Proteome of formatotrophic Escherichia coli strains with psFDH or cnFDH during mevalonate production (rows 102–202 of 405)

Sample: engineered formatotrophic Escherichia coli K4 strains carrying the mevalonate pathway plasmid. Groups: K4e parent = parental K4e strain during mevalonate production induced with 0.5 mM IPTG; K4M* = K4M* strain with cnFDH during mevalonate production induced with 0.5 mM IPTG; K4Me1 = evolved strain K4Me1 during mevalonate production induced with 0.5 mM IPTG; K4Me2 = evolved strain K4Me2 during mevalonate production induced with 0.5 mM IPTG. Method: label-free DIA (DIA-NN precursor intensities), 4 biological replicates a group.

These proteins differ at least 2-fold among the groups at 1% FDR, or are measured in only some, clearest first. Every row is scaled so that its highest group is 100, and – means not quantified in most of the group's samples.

Pyruvate kinase I (pykF): K4e parent = 100, K4M* = 56, K4Me1 = 53, K4Me2 = 34; Phosphate starvation-inducible protein PsiF (psiF): K4e parent = 73, K4M* = 100, K4Me1 = 71, K4Me2 = 18; Chaperone protein DnaK (dnaK): K4e parent = 100, K4M* = 56, K4Me1 = 33, K4Me2 = 46; Galactitol-1-phosphate 5-dehydrogenase (gatD): K4e parent = 100, K4M* = 28, K4Me1 = 22, K4Me2 = 73; Phosphoenolpyruvate carboxykinase (pckA): K4e parent = 34, K4M* = 34, K4Me1 = 49, K4Me2 = 100; Uncharacterized protein YjbR (yjbR): K4e parent = 100, K4M* = 41, K4Me1 = 23, K4Me2 = –; Phage shock protein A (pspA): K4e parent = 26, K4M* = 51, K4Me1 = 62, K4Me2 = 100; Imidazole glycerol phosphate synthase subunit HisF (hisF): K4e parent = 16, K4M* = 51, K4Me1 = 52, K4Me2 = 100.
Glutathionyl-hydroquinone reductase YqjG (yqjG): K4e parent = 100, K4M* = 84, K4Me1 = 56, K4Me2 = 28; N5-carboxyaminoimidazole ribonucleotide mutase (purE): K4e parent = 86, K4M* = 71, K4Me1 = 16, K4Me2 = 100; DNA gyrase inhibitor (sbmC): K4e parent = 100, K4M* = 59, K4Me1 = 49, K4Me2 = 14; Uncharacterized protein YbgS (ybgS): K4e parent = 50, K4M* = 97, K4Me1 = 100, K4Me2 = 14; Catalase-peroxidase (katG): K4e parent = 100, K4M* = 49, K4Me1 = 57, K4Me2 = 39; NAD(P)H dehydrogenase (quinone) (wrbA): K4e parent = 82, K4M* = 100, K4Me1 = 87, K4Me2 = 36; Phospho-2-dehydro-3-deoxyheptonate aldolase, Tyr-sensitive (aroF): K4e parent = 35, K4M* = 9, K4Me1 = 24, K4Me2 = 100; Thiamine-phosphate synthase (thiE): K4e parent = 34, K4M* = 79, K4Me1 = 60, K4Me2 = 100.
Ferrienterobactin receptor (fepA): K4e parent = 18, K4M* = 52, K4Me1 = 100, K4Me2 = 59; Vitamin B12 transport periplasmic protein BtuE (btuE): K4e parent = 100, K4M* = 76, K4Me1 = 51, K4Me2 = 33; FMN-dependent NADH-azoreductase (azoR): K4e parent = 37, K4M* = 33, K4Me1 = 25, K4Me2 = 100; Sulfur carrier protein ThiS adenylyltransferase (thiF): K4e parent = 29, K4M* = 78, K4Me1 = 68, K4Me2 = 100; Cold shock protein CspA (cspA): K4e parent = 100, K4M* = 32, K4Me1 = 18, K4Me2 = 26; Multidrug efflux pump subunit AcrB (acrB): K4e parent = 30, K4M* = 74, K4Me1 = 100, K4Me2 = 69; Periplasmic oligopeptide-binding protein (oppA): K4e parent = 33, K4M* = 69, K4Me1 = 59, K4Me2 = 100; Universal stress protein D (uspD): K4e parent = 100, K4M* = 33, K4Me1 = 33, K4Me2 = 18.
DNA primase (dnaG): K4e parent = 7, K4M* = 32, K4Me1 = 52, K4Me2 = 100; High-affinity zinc uptake system protein ZnuA (znuA): K4e parent = 92, K4M* = 90, K4Me1 = 100, K4Me2 = 18; ATP-dependent RNA helicase DeaD (deaD): K4e parent = 20, K4M* = 91, K4Me1 = 49, K4Me2 = 100; Putative ABC transporter periplasmic-binding protein YdcS (ydcS): K4e parent = 36, K4M* = 95, K4Me1 = 100, K4Me2 = 36; Protein YgiW (ygiW): K4e parent = 100, K4M* = 68, K4Me1 = 40, K4Me2 = 14; Uncharacterized lipoprotein YbaY (ybaY): K4e parent = 100, K4M* = 88, K4Me1 = 74, K4Me2 = 36; 2',3'-cyclic-nucleotide 2'-phosphodiesterase/3'-nucleotidase (cpdB): K4e parent = 27, K4M* = 37, K4Me1 = 68, K4Me2 = 100; Uncharacterized protein YdcH (ydcH): K4e parent = 100, K4M* = 12, K4Me1 = –, K4Me2 = –.
Catecholate siderophore receptor Fiu (fiu): K4e parent = 20, K4M* = 11, K4Me1 = 93, K4Me2 = 100; Uncharacterized protein YcgB (ycgB): K4e parent = 100, K4M* = 86, K4Me1 = 14, K4Me2 = 15; Maltoporin (lamB): K4e parent = 15, K4M* = 34, K4Me1 = 100, K4Me2 = 72; Lysine decarboxylase, constitutive (ldcC): K4e parent = 58, K4M* = 100, K4Me1 = 55, K4Me2 = 13; Formate acetyltransferase 1 (pflB): K4e parent = 100, K4M* = 50, K4Me1 = 52, K4Me2 = 38; Phenylalanine--tRNA ligase alpha subunit (pheS): K4e parent = 38, K4M* = 59, K4Me1 = 100, K4Me2 = 91; Spheroplast protein Y (spy): K4e parent = 57, K4M* = 73, K4Me1 = 100, K4Me2 = 22; Starvation-sensing protein RspA (rspA): K4e parent = 12, K4M* = 29, K4Me1 = 100, K4Me2 = 34.
ATP-dependent protease ATPase subunit HslU (hslU): K4e parent = 100, K4M* = 55, K4Me1 = 39, K4Me2 = 42; Fatty acid oxidation complex subunit alpha (fadB): K4e parent = 25, K4M* = 51, K4Me1 = 100, K4Me2 = 94; Aminopeptidase N (pepN): K4e parent = 42, K4M* = 58, K4Me1 = 66, K4Me2 = 100; Aldehyde dehydrogenase B (aldB): K4e parent = 69, K4M* = 50, K4Me1 = 100, K4Me2 = 37; Uncharacterized protein YraR (yraR): K4e parent = 64, K4M* = 100, K4Me1 = 53, K4Me2 = 13; (Dimethylallyl)adenosine tRNA methylthiotransferase MiaB (miaB): K4e parent = 24, K4M* = –, K4Me1 = 11, K4Me2 = 100; Chaperone SurA (surA): K4e parent = 90, K4M* = 100, K4Me1 = 64, K4Me2 = 34; Carbon storage regulator (csrA): K4e parent = 55, K4M* = 100, K4Me1 = 23, K4Me2 = 6.
Dihydrofolate reductase FolM (folM): K4e parent = 100, K4M* = 17, K4Me1 = 24, K4Me2 = –; Cystathionine gamma-synthase (metB): K4e parent = 33, K4M* = 49, K4Me1 = 72, K4Me2 = 100; Alanine racemase, catabolic (dadX): K4e parent = 24, K4M* = 48, K4Me1 = 32, K4Me2 = 100; Putrescine aminotransferase (patA): K4e parent = 26, K4M* = 29, K4Me1 = 13, K4Me2 = 100; Bifunctional protein PutA (putA): K4e parent = 13, K4M* = 63, K4Me1 = 100, K4Me2 = 64; ATP-dependent Clp protease ATP-binding subunit ClpA (clpA): K4e parent = 33, K4M* = 93, K4Me1 = 95, K4Me2 = 100; Dipeptide transport ATP-binding protein DppD (dppD): K4e parent = 31, K4M* = 46, K4Me1 = 52, K4Me2 = 100; HTH-type transcriptional regulator CysB (cysB): K4e parent = 24, K4M* = 88, K4Me1 = 74, K4Me2 = 100.
Acyl-coenzyme A dehydrogenase (fadE): K4e parent = 12, K4M* = 39, K4Me1 = 89, K4Me2 = 100; Peptidase T (pepT): K4e parent = 83, K4M* = 90, K4Me1 = 100, K4Me2 = 35; Protein YhbO (yhbO): K4e parent = 100, K4M* = 94, K4Me1 = 56, K4Me2 = 20; Isochorismatase (entB): K4e parent = 30, K4M* = 69, K4Me1 = 66, K4Me2 = 100; Uncharacterized protein YhjG (yhjG): K4e parent = 100, K4M* = 67, K4Me1 = 38, K4Me2 = 21; DNA ligase (ligA): K4e parent = 34, K4M* = 51, K4Me1 = 100, K4Me2 = 89; 50S ribosomal protein L31 (rpmE): K4e parent = 100, K4M* = 46, K4Me1 = 44, K4Me2 = 40; sn-glycerol-3-phosphate-binding periplasmic protein UgpB (ugpB): K4e parent = 33, K4M* = 84, K4Me1 = 100, K4Me2 = 31.
Autonomous glycyl radical cofactor (grcA): K4e parent = 100, K4M* = 28, K4Me1 = 47, K4Me2 = 60; UvrABC system protein A (uvrA): K4e parent = 100, K4M* = 82, K4Me1 = 59, K4Me2 = 30; UPF0033 protein YedF (yedF): K4e parent = 16, K4M* = 9, K4Me1 = –, K4Me2 = 100; HIT-like protein HinT (hinT): K4e parent = 100, K4M* = 60, K4Me1 = 19, K4Me2 = 37; Cytochrome bo(3) ubiquinol oxidase subunit 2 (cyoA): K4e parent = 41, K4M* = 71, K4Me1 = 83, K4Me2 = 100; Dipeptide transport ATP-binding protein DppF (dppF): K4e parent = 29, K4M* = 41, K4Me1 = 21, K4Me2 = 100; Uncharacterized protein YgaU (ygaU): K4e parent = 100, K4M* = 83, K4Me1 = 85, K4Me2 = 40; L-fucose isomerase (fucI): K4e parent = 24, K4M* = 25, K4Me1 = 43, K4Me2 = 100.
Protein DcrB (dcrB): K4e parent = 40, K4M* = 55, K4Me1 = 67, K4Me2 = 100; Translation initiation factor IF-2 (infB): K4e parent = 47, K4M* = 61, K4Me1 = 100, K4Me2 = 98; Methionyl-tRNA formyltransferase (fmt): K4e parent = 100, K4M* = 93, K4Me1 = 64, K4Me2 = 17; Uncharacterized protein YhiI (yhiI): K4e parent = 67, K4M* = 31, K4Me1 = 36, K4Me2 = 100; Putative ABC transporter arginine-binding protein 2 (artI): K4e parent = 100, K4M* = 94, K4Me1 = 30, K4Me2 = 63; Transcription termination/antitermination protein NusA (nusA): K4e parent = 42, K4M* = 57, K4Me1 = 100, K4Me2 = 91; Fumarate hydratase class II (fumC): K4e parent = 40, K4M* = 59, K4Me1 = 70, K4Me2 = 100; Universal stress protein A (uspA): K4e parent = 100, K4M* = 44, K4Me1 = 42, K4Me2 = 57.
Glycine--tRNA ligase beta subunit (glyS): K4e parent = 77, K4M* = 47, K4Me1 = 100, K4Me2 = 61; 5-methyltetrahydropteroyltriglutamate--homocysteine methyltransferase (metE): K4e parent = 49, K4M* = 40, K4Me1 = 52, K4Me2 = 100; Met repressor (metJ): K4e parent = 100, K4M* = 67, K4Me1 = 50, K4Me2 = 25; S-adenosylmethionine synthase (metK): K4e parent = 47, K4M* = 48, K4Me1 = 68, K4Me2 = 100; Pyruvate dehydrogenase [ubiquinone] (poxB): K4e parent = 82, K4M* = 100, K4Me1 = 67, K4Me2 = 43; Bifunctional aspartokinase/homoserine dehydrogenase 2 (metL): K4e parent = 32, K4M* = 52, K4Me1 = 57, K4Me2 = 100; Transcriptional regulatory protein UhpA (uhpA): K4e parent = 16, K4M* = 45, K4Me1 = 64, K4Me2 = 100; Vitamin B12 transporter BtuB (btuB): K4e parent = 24, K4M* = 40, K4Me1 = 84, K4Me2 = 100.
Probable pyruvate-flavodoxin oxidoreductase (ydbK): K4e parent = 45, K4M* = 69, K4Me1 = 49, K4Me2 = 100; Aerobic C4-dicarboxylate transport protein (dctA): K4e parent = 48, K4M* = 20, K4Me1 = 46, K4Me2 = 100; Cyclopropane-fatty-acyl-phospholipid synthase (cfa): K4e parent = 100, K4M* = 16, K4Me1 = 26, K4Me2 = 15; Maltodextrin phosphorylase (malP): K4e parent = 41, K4M* = 76, K4Me1 = 100, K4Me2 = 20; UPF0234 protein YajQ (yajQ): K4e parent = 100, K4M* = 72, K4Me1 = 62, K4Me2 = 43; Alkyl hydroperoxide reductase subunit F (ahpF): K4e parent = 46, K4M* = 42, K4Me1 = 73, K4Me2 = 100; 2,5-diketo-D-gluconic acid reductase B (dkgB): K4e parent = 100, K4M* = 51, K4Me1 = 38, K4Me2 = 39; Uncharacterized protein YibT (yibT): K4e parent = 100, K4M* = 39, K4Me1 = 47, K4Me2 = 21.
Dihydrofolate reductase (folA): K4e parent = 100, K4M* = 82, K4Me1 = 44, K4Me2 = 24; Inhibitor of vertebrate lysozyme (ivy): K4e parent = 100, K4M* = 87, K4Me1 = 65, K4Me2 = 24; Ribosomal RNA small subunit methyltransferase J (rsmJ): K4e parent = 100, K4M* = 20, K4Me1 = 15, K4Me2 = 21; Multifunctional CCA protein (cca): K4e parent = 100, K4M* = 65, K4Me1 = 18, K4Me2 = –; Uncharacterized protein YhhA (yhhA): K4e parent = 100, K4M* = 65, K4Me1 = 40, K4Me2 = –.